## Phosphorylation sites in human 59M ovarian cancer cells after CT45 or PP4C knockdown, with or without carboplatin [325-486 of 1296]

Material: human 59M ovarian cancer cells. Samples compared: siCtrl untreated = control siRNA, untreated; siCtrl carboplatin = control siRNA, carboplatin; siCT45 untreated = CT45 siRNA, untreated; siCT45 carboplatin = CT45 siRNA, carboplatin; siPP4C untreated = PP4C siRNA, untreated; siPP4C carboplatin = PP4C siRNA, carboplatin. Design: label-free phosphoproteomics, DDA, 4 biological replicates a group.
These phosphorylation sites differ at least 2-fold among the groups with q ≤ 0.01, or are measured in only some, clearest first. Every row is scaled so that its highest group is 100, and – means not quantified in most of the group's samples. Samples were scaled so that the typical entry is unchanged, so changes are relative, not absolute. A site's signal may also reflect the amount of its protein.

| Symbol | Site | Protein id | Name | siCtrl untreated | siCtrl carboplatin | siCT45 untreated | siCT45 carboplatin | siPP4C untreated | siPP4C carboplatin |
| --- | --- | --- | --- | --- | --- | --- | --- | --- | --- |
| TBC1D5 | S539 | Q92609 | TBC1 domain family member 5 | 50 | 51 | 53 | 56 | 100 | 16 |
| YBX1 | S314 | P67809 | Y-box-binding protein 1 | 80 | 100 | 44 | 83 | 69 | 87 |
| PPP2R5A | S42 | Q15172 | Serine/threonine-protein phosphatase 2A 56 kDa regulatory subunit alpha isoform | 74 | 45 | 100 | 51 | 49 | 32 |
| NEXN | S160 | Q0ZGT2 | Nexilin | 54 | 49 | 69 | 100 | 24 | 45 |
| RBM34 | S28 | P42696 | RNA-binding protein 34 | 52 | 17 | 27 | 46 | 100 | 31 |
| L1CAM | S1244 | P32004 | Neural cell adhesion molecule L1 | 19 | – | 46 | 100 | 57 | 98 |
| SP100 | S231 | P23497 | Nuclear autoantigen Sp-100 | 29 | 57 | 35 | 62 | 52 | 100 |
| SRRM1 | S694 | Q8IYB3 | Serine/arginine repetitive matrix protein 1 | 39 | 46 | 49 | 100 | 51 | 63 |
| STXBP5 | S785 | Q5T5C0 | Syntaxin-binding protein 5 | 54 | 56 | 100 | 100 | 36 | 49 |
| CTTNBP2NL | S484 | Q9P2B4 | CTTNBP2 N-terminal-like protein | 61 | 48 | 100 | – | 35 | 22 |
| PKM | S249 | P14618 | Pyruvate kinase PKM | 73 | 100 | 29 | – | 53 | – |
| BCAR3 | S370 | O75815 | Breast cancer anti-estrogen resistance protein 3 | 77 | 100 | 25 | – | 33 | 44 |
| SYNPO | S235 | Q8N3V7 | Synaptopodin | 51 | 24 | 42 | 100 | 78 | 43 |
| CRTC3 | S62 | Q6UUV7 | CREB-regulated transcription coactivator 3 | 46 | 63 | 100 | 23 | – | 36 |
| MARCKSL1 | T148 | P49006 | MARCKS-related protein | 100 | 83 | 26 | 34 | 68 | 81 |
| STXBP5 | S782 | Q5T5C0 | Syntaxin-binding protein 5 | 53 | 55 | 100 | 97 | 35 | 46 |
| SRRM2 | S454 | Q9UQ35 | Serine/arginine repetitive matrix protein 2 | 50 | 36 | 100 | 28 | 31 | 35 |
| DCLK1 | S352 | O15075 | Serine/threonine-protein kinase DCLK1 | 58 | 69 | 100 | 53 | 34 | 23 |
| WDR26 | S121 | Q9H7D7 | WD repeat-containing protein 26 | 100 | 76 | 51 | 33 | 53 | 38 |
| BCL7C | T118 | Q8WUZ0 | B-cell CLL/lymphoma 7 protein family member C | 29 | 56 | 79 | 100 | 38 | 51 |
| BNIP3 | S95 | Q12983 | BCL2/adenovirus E1B 19 kDa protein-interacting protein 3 | 87 | 100 | 35 | 49 | 41 | 45 |
| GPR39 | S380 | O43194 | G-protein coupled receptor 39 | 22 | 88 | 100 | 63 | 92 | 89 |
| PPP1R7 | S12 | Q15435 | Protein phosphatase 1 regulatory subunit 7 | 54 | 77 | 33 | 56 | 64 | 100 |
| CDK7 | T170 | P50613 | Cyclin-dependent kinase 7 | 96 | 71 | 100 | 25 | 37 | 42 |
| SON | S2009 | P18583 | Protein SON | 20 | 48 | 100 | 92 | 39 | 43 |
| NBEAL1 | S2679 | Q6ZS30 | Neurobeachin-like protein 1 | 93 | 100 | 62 | 52 | 68 | 22 |
| HTATSF1 | S702 | O43719 | 17S U2 SnRNP complex component HTATSF1 | 100 | 95 | 50 | 39 | 93 | 57 |
| N4BP1 | S150 | O75113 | NEDD4-binding protein 1 | – | 43 | – | 30 | – | 100 |
| FOXK2 | S398 | Q01167 | Forkhead box protein K2 | 21 | 22 | 100 | – | 65 | 39 |
| MEAK7 | S446 | Q6P9B6 | MTOR-associated protein MEAK7 | 29 | 24 | 100 | – | 56 | 22 |
| PRRC2C | T629 | Q9Y520 | Protein PRRC2C | 46 | – | 100 | – | 23 | – |
| TRIM24 | S768 | O15164 | Transcription intermediary factor 1-alpha | 26 | – | 31 | 53 | 39 | 100 |
| RPA1 | T180 | P27694 | Replication protein A 70 kDa DNA-binding subunit | – | 33 | – | – | 23 | 100 |
| DYNC1I2 | S92 | Q13409 | Cytoplasmic dynein 1 intermediate chain 2 | 32 | 70 | 50 | 100 | 29 | 73 |
| LSM14A | S178 | Q8ND56 | Protein LSM14 homolog A | 40 | 34 | 100 | 46 | 46 | 50 |
| CEP170 | S785 | Q5SW79 | Centrosomal protein of 170 kDa | 100 | 90 | 35 | 43 | 71 | 55 |
| MICALL1 | S273 | Q8N3F8 | MICAL-like protein 1 | 75 | 55 | 58 | 31 | 100 | 72 |
| PRCC | S212 | Q92733 | Proline-rich protein PRCC | – | 30 | 100 | – | 25 | – |
| CIC | S1813 | Q96RK0 | Protein capicua homolog | 90 | 27 | 27 | 20 | 92 | 100 |
| LPXN | S19 | O60711 | Leupaxin | 100 | 100 | 62 | 81 | 34 | 42 |
| LPAR1 | S346 and/or S347 | Q92633 | Lysophosphatidic acid receptor 1 | 46 | 53 | 100 | 67 | 38 | 31 |
| TBC1D10B | S678 | Q4KMP7 | TBC1 domain family member 10B | 100 | 96 | 28 | – | 99 | – |
| SRRM1 | S675 | Q8IYB3 | Serine/arginine repetitive matrix protein 1 | – | 100 | – | 49 | 75 | 49 |
| CENPF | S1726 | P49454 | Centromere protein F | 27 | 50 | 45 | 100 | 81 | 79 |
| PNN | S690 | Q9H307 | Pinin | 29 | 21 | 100 | – | – | – |
| USP24 | S1943 | Q9UPU5 | Ubiquitin carboxyl-terminal hydrolase 24 | 100 | 78 | – | 29 | 81 | 63 |
| DIP2B | S187 | Q9P265 | Disco-interacting protein 2 homolog B | 100 | 53 | 32 | – | – | 21 |
| TMEM115 | T329 | Q12893 | Transmembrane protein 115 | 94 | 100 | 39 | 38 | 71 | 69 |
| GTPBP4 | S578 | Q9BZE4 | GTP-binding protein 4 | 100 | 68 | 73 | 19 | 40 | 29 |
| PKP2 | S155 | Q99959 | Plakophilin-2 | 55 | 54 | 52 | 100 | 48 | 19 |
| PPP1R14A | S26 | Q96A00 | Protein phosphatase 1 regulatory subunit 14A | 70 | 100 | 29 | 27 | 24 | 49 |
| TOP2B | S1454 | Q02880 | DNA topoisomerase 2-beta | – | 40 | 22 | 67 | 50 | 100 |
| WWTR1 | S105 | Q9GZV5 | WW domain-containing transcription regulator protein 1 | 56 | 52 | 100 | 20 | 58 | 53 |
| SETX | S950 | Q7Z333 | Probable helicase senataxin | 23 | 72 | 30 | 29 | 83 | 100 |
| BIN1 | S333 | O00499 | Myc box-dependent-interacting protein 1 | 81 | 100 | 35 | 25 | – | 50 |
| LEMD3 | S140 | Q9Y2U8 | Inner nuclear membrane protein Man1 | 65 | 59 | 100 | 49 | 30 | 44 |
| ZC3H11A | S758 | O75152 | Zinc finger CCCH domain-containing protein 11A | 28 | 34 | 30 | 69 | 95 | 100 |
| NUP98 | S653 | P52948 | Nuclear pore complex protein Nup98-Nup96 | 100 | 74 | 46 | 49 | 26 | 49 |
| SRP72 | S630 | O76094 | Signal recognition particle subunit SRP72 | 30 | 36 | 52 | 100 | 61 | 74 |
| PLEKHG3 | S576 and/or S577 | A1L390 | Pleckstrin homology domain-containing family G member 3 | 72 | 100 | 37 | 90 | 65 | 96 |
| SIK3 | S551 | Q9Y2K2 | Serine/threonine-protein kinase SIK3 | 77 | 100 | 83 | 21 | 55 | 61 |
| IRF2BP2 | S175 | Q7Z5L9 | Interferon regulatory factor 2-binding protein 2 | 81 | 100 | 35 | 51 | 65 | 74 |
| PDCD4 | S457 | Q53EL6 | Programmed cell death protein 4 | 100 | 73 | 52 | 35 | 37 | 35 |
| MAP1B | T744 | P46821 | Microtubule-associated protein 1B | 52 | 40 | 100 | 64 | 59 | 67 |
| TAB3 | S385 | Q8N5C8 | TAK1-binding protein 3, isoform CRA_c | 100 | 93 | 71 | 69 | – | 40 |
| RSRC2 | S4 | Q7L4I2 | Arginine/serine-rich coiled-coil protein 2 | 69 | 100 | 30 | 54 | 67 | 73 |
| RAI14 | S300 | Q9P0K7 | Ankycorbin | 73 | 79 | 81 | 100 | 26 | 77 |
| NUP153 | S330 | P49790 | Nuclear pore complex protein Nup153 | 57 | 51 | 100 | 75 | 26 | 31 |
| MYCBP2 | S2812 | O75592 | E3 ubiquitin-protein ligase MYCBP2 | 100 | 87 | 26 | – | 81 | 63 |
| DOCK10 | S1295 | Q96BY6 | Dedicator of cytokinesis protein 10 | 40 | 41 | 87 | 100 | 51 | 59 |
| CEP350 | S1256 and/or S1259 | Q5VT06 | Centrosome-associated protein 350 | 22 | 67 | 77 | 58 | 45 | 100 |
| PEX14 | S265 | O75381 | Peroxisomal membrane protein PEX14 | 100 | 64 | 39 | 33 | 38 | 29 |
| NUP88 | S35 | Q99567 | Nuclear pore complex protein Nup88 | 100 | 86 | 77 | 35 | 73 | 46 |
| KAT7 | S164 | O95251 | Histone acetyltransferase KAT7 | 47 | 66 | 28 | 100 | 48 | 75 |
| ABLIM3 | S373 | O94929 | Actin-binding LIM protein 3 | 26 | 43 | 100 | 73 | 36 | 68 |
| DLG5 | T984 | Q8TDM6 | Disks large homolog 5 | 35 | 53 | 91 | 100 | 59 | 56 |
| SPAG9 | T191 | O60271 | C-Jun-amino-terminal kinase-interacting protein 4 | 49 | 29 | 100 | 37 | 27 | 21 |
| SRRM2 | S322 | Q9UQ35 | Serine/arginine repetitive matrix protein 2 | 29 | 33 | 100 | 72 | 47 | 63 |
| MAP7D1 | S116 | Q3KQU3 | MAP7 domain-containing protein 1 | 44 | 45 | 100 | 91 | 62 | 60 |
| DSG2 | S703 | Q14126 | Desmoglein-2 | 41 | 22 | 100 | 57 | 47 | 42 |
| MAP1B | S614 | P46821 | Microtubule-associated protein 1B | 45 | 100 | 36 | 78 | 88 | 100 |
| RIPOR1 | S732 | Q6ZS17 | Rho family-interacting cell polarization regulator 1 | 75 | 100 | 49 | 36 | 89 | 80 |
| TIAM1 | S29 and/or S33 | Q13009 | Rho guanine nucleotide exchange factor TIAM1 | 30 | 45 | 60 | – | 55 | 100 |
| PPFIBP1 | S540 | Q86W92 | Liprin-beta-1 | 97 | 100 | 26 | – | 36 | – |
| TP53BP1 | S380 | Q12888 | TP53-binding protein 1 | 100 | 78 | 67 | 29 | 42 | 45 |
| ZC3H11A | S761 | O75152 | Zinc finger CCCH domain-containing protein 11A | 26 | 25 | 31 | 69 | 93 | 100 |
| PRP4K | S328 and/or S330 | Q13523 | Serine/threonine-protein kinase PRP4 homolog | 35 | 46 | 45 | 100 | 76 | 92 |
| SRRM1 | S653 | Q8IYB3 | Serine/arginine repetitive matrix protein 1 | 27 | 41 | 71 | 100 | 64 | 76 |
| NOP2 | T195 | P46087 | 28S rRNA (cytosine(4447)-C(5))-methyltransferase | 85 | 22 | 42 | 21 | 100 | 22 |
| DPYSL2 | T514 | Q16555 | Dihydropyrimidinase-related protein 2 | 37 | 39 | 61 | 54 | 64 | 100 |
| COBLL1 | S256 | Q53SF7 | Cordon-bleu protein-like 1 | 37 | 45 | 66 | 59 | 81 | 100 |
| ZC3H4 | S1275 | Q9UPT8 | Zinc finger CCCH domain-containing protein 4 | 86 | 85 | 23 | 94 | 100 | 67 |
| DOCK10 | S1292 | Q96BY6 | Dedicator of cytokinesis protein 10 | 39 | 42 | 85 | 100 | 53 | 61 |
| CTNNA1 | T654 | P35221 | Catenin alpha-1 | 27 | 40 | 57 | 100 | 73 | 65 |
| SRRM2 | S1218 | Q9UQ35 | Serine/arginine repetitive matrix protein 2 | 45 | 23 | 100 | – | 21 | 21 |
| SLC16A3 | S436 | O15427 | Monocarboxylate transporter 4 | 100 | 76 | 38 | 37 | 57 | 33 |
| PHLDB2 | S73 | Q86SQ0 | Pleckstrin homology-like domain family B member 2 | 54 | 42 | 100 | 67 | 71 | 78 |
| DLG5 | S1000 | Q8TDM6 | Disks large homolog 5 | 35 | 57 | 91 | 100 | 59 | 59 |
| TTC7B | S678 | Q86TV6 | Tetratricopeptide repeat protein 7B | 100 | 63 | 83 | 22 | 53 | 94 |
| MTA1 | S449 | Q13330 | Metastasis-associated protein MTA1 | 25 | 100 | 35 | – | 41 | 27 |
| MCM2 | S40 | P49736 | DNA replication licensing factor MCM2 | – | 66 | 92 | 39 | 20 | 100 |
| SETX | S947 | Q7Z333 | Probable helicase senataxin | 38 | 83 | 22 | 33 | 84 | 100 |
| TGFB1I1 | S137 | O43294 | Transforming growth factor beta-1-induced transcript 1 protein | 23 | 33 | 100 | 75 | 30 | 36 |
| CHAMP1 | S142 | Q96JM3 | Chromosome alignment-maintaining phosphoprotein 1 | 58 | 100 | – | 21 | 51 | 46 |
| NCOA7 | S384 | Q8NI08 | Nuclear receptor coactivator 7 | 100 | – | 25 | – | 65 | – |
| AHNAK | S135 | Q09666 | Neuroblast differentiation-associated protein AHNAK | 100 | 47 | 36 | 21 | 95 | 38 |
| PDCD4 | S94 | Q53EL6 | Programmed cell death protein 4 | 72 | 100 | 37 | 40 | 46 | 36 |
| LYN | S13 | P07948 | Tyrosine-protein kinase Lyn | 70 | 62 | 100 | 33 | 47 | 25 |
| WDR43 | S590 | Q15061 | WD repeat-containing protein 43 | 100 | 22 | 92 | – | 22 | – |
| AHNAK | S559 | Q09666 | Neuroblast differentiation-associated protein AHNAK | 100 | 94 | 89 | 34 | 95 | 63 |
| SLC38A1 | S56 | Q9H2H9 | Sodium-coupled neutral amino acid symporter 1 | 29 | 28 | 81 | 100 | 73 | 57 |
| ARK2N | S66 | Q96B23 | Protein ARK2N | 32 | 51 | 94 | 69 | 100 | 87 |
| RIOK2 | S382 | Q9BVS4 | Serine/threonine-protein kinase RIO2 | 51 | 41 | 100 | 60 | 40 | 47 |
| GJA1 | S364 | P17302 | Gap junction alpha-1 protein | 37 | 35 | 100 | 83 | 40 | 37 |
| TOP2A | S1374 | P11388 | DNA topoisomerase 2-alpha | 40 | 56 | 70 | 58 | 74 | 100 |
| NUCKS1 | T202 | Q9H1E3 | Nuclear ubiquitous casein and cyclin-dependent kinase substrate 1 | 34 | 48 | 57 | 100 | 39 | 53 |
| APPL1 | S401 | Q9UKG1 | DCC-interacting protein 13-alpha | 100 | 32 | 56 | 28 | 44 | 22 |
| AFDN | S1782 | P55196 | Afadin | 41 | 47 | 67 | 100 | 75 | 87 |
| TAOK1 | S421 | Q7L7X3 | Serine/threonine-protein kinase TAO1 | 76 | 100 | 44 | 70 | 79 | 87 |
| SQSTM1 | S276 | Q13501 | Sequestosome-1 | 46 | 37 | 100 | 83 | 35 | 36 |
| UTP14A | S445 | Q9BVJ6 | U3 small nucleolar RNA-associated protein 14 homolog A | 34 | 71 | – | 50 | 53 | 100 |
| ASPH | S29 | Q12797 | Aspartyl/asparaginyl beta-hydroxylase | 42 | 34 | 100 | 90 | 84 | 64 |
| DNAJC1 | S479 and/or S480 | Q96KC8 | DnaJ homolog subfamily C member 1 | 50 | 45 | 100 | 91 | 55 | 62 |
| KIDINS220 | S1359 | Q9ULH0 | Kinase D-interacting substrate of 220 kDa | 80 | 27 | 100 | 29 | 65 | 36 |
| CLGN | S594 | O14967 | Calmegin | 46 | 41 | 100 | 81 | 44 | 49 |
| HDGFL2 | S625 | Q7Z4V5 | Hepatoma-derived growth factor-related protein 2 | 86 | 100 | 36 | 67 | 87 | 72 |
| ERCC5 | T338 | P28715 | DNA excision repair protein ERCC-5 | 40 | 53 | 46 | 84 | 61 | 100 |
| BCLAF3 | S15 and/or S17 | A2AJT9 | BCLAF1 and THRAP3 family member 3 | 63 | 57 | 100 | 53 | 36 | 39 |
| LUZP1 | T677 | Q86V48 | Leucine zipper protein 1 | 32 | 36 | 100 | 79 | 72 | 58 |
| ABCC1 | S918 | P33527 | Multidrug resistance-associated protein 1 | 84 | 62 | 93 | 100 | 23 | 76 |
| MAPRE3 | S162 | Q9UPY8 | Microtubule-associated protein RP/EB family member 3 | 100 | 57 | 60 | – | 47 | 21 |
| MYBBP1A | S1163 | Q9BQG0 | Myb-binding protein 1A | 84 | 66 | 58 | 32 | 100 | 82 |
| MAP1B | S747 | P46821 | Microtubule-associated protein 1B | 36 | 50 | 100 | 81 | 72 | 84 |
| CHAMP1 | S217 | Q96JM3 | Chromosome alignment-maintaining phosphoprotein 1 | 60 | 26 | 52 | 64 | 89 | 100 |
| MPHOSPH8 | S51 | Q99549 | M-phase phosphoprotein 8 | 95 | 100 | 31 | 60 | 79 | 75 |
| KBTBD11 | S310 and/or S314 | O94819 | Kelch repeat and BTB domain-containing protein 11 | 47 | 27 | 80 | 67 | 100 | 68 |
| NUP153 | S614 | P49790 | Nuclear pore complex protein Nup153 | 37 | 72 | 82 | 88 | 78 | 100 |
| INCENP | T213 | Q9NQS7 | Inner centromere protein | 31 | 44 | 57 | 87 | 50 | 100 |
| MAP1A | S2252 and/or S2256 | P78559 | Microtubule-associated protein 1A | 21 | 31 | 43 | 100 | 78 | 81 |
| RASAL2 | S16 | Q9UJF2 | Ras GTPase-activating protein nGAP | 95 | 51 | 100 | 40 | 81 | 41 |
| LMNA | S429 | P02545 | Prelamin-A/C | 63 | 100 | 27 | 46 | 88 | 76 |
| NUP98 | S656 | P52948 | Nuclear pore complex protein Nup98-Nup96 | 100 | 74 | 46 | 49 | 26 | 49 |
| TP53BP1 | S1678 | Q12888 | TP53-binding protein 1 | 46 | 46 | 77 | 70 | 92 | 100 |
| SRRM2 | S875 | Q9UQ35 | Serine/arginine repetitive matrix protein 2 | 24 | 27 | 57 | 100 | 66 | 76 |
| IRF2BP2 | S360 | Q7Z5L9 | Interferon regulatory factor 2-binding protein 2 | 100 | – | 56 | 47 | 83 | 76 |
| BNIP3 | S86 | Q12983 | BCL2/adenovirus E1B 19 kDa protein-interacting protein 3 | 100 | 92 | 48 | 31 | 27 | – |
| PDS5B | S1379 | Q9NTI5 | Sister chromatid cohesion protein PDS5 homolog B | – | 23 | 71 | 62 | 54 | 100 |
| ABLIM3 | S282 | O94929 | Actin-binding LIM protein 3 | 38 | 40 | 70 | 100 | 37 | 43 |
| SNX19 | S695 | Q92543 | Sorting nexin-19 | 45 | 45 | 100 | 70 | 29 | – |
| FNBP1L | S295 | Q5T0N5 | Formin-binding protein 1-like | 100 | – | 50 | 37 | 70 | 46 |
| TRA2B | S16 | P62995 | Transformer-2 protein homolog beta | 44 | 36 | 72 | 63 | 100 | 73 |
| NRK | S753 and/or S754 | Q7Z2Y5 | Nik-related protein kinase | 100 | 97 | 94 | 71 | 32 | 37 |
| WNK1 | S2372 | Q9H4A3 | Serine/threonine-protein kinase WNK1 | 100 | 99 | 58 | 49 | 37 | 38 |
| LMNB1 | T20 and/or S23 | P20700 | Lamin-B1 | 48 | 47 | 95 | 87 | 100 | 94 |
| TP53BP1 | T1756 | Q12888 | TP53-binding protein 1 | – | 36 | 45 | 100 | 21 | – |
| SHROOM2 | S1039 | Q13796 | Protein Shroom2 | 47 | 30 | 100 | 87 | 63 | 68 |
| MAP1A | S1146 | P78559 | Microtubule-associated protein 1A | 31 | 75 | 28 | 93 | 73 | 100 |
| CIT | S1971 | O14578 | Citron Rho-interacting kinase | 62 | 61 | 32 | 40 | 100 | 93 |
| RGS14 | S288 | O43566 | Regulator of G-protein signaling 14 | 78 | 100 | 49 | 70 | 31 | 42 |
| CAVIN1 | S167 | Q6NZI2 | Caveolae-associated protein 1 | 35 | 98 | 29 | 40 | 58 | 100 |
| TAX1BP1 | S691 and/or S694 | Q86VP1 | Tax1-binding protein 1 | 59 | 57 | 95 | 100 | 34 | 40 |
| SAFB2/SAFB | S234 | Q14151 | Scaffold attachment factor B2 | – | 33 | 28 | 29 | 62 | 100 |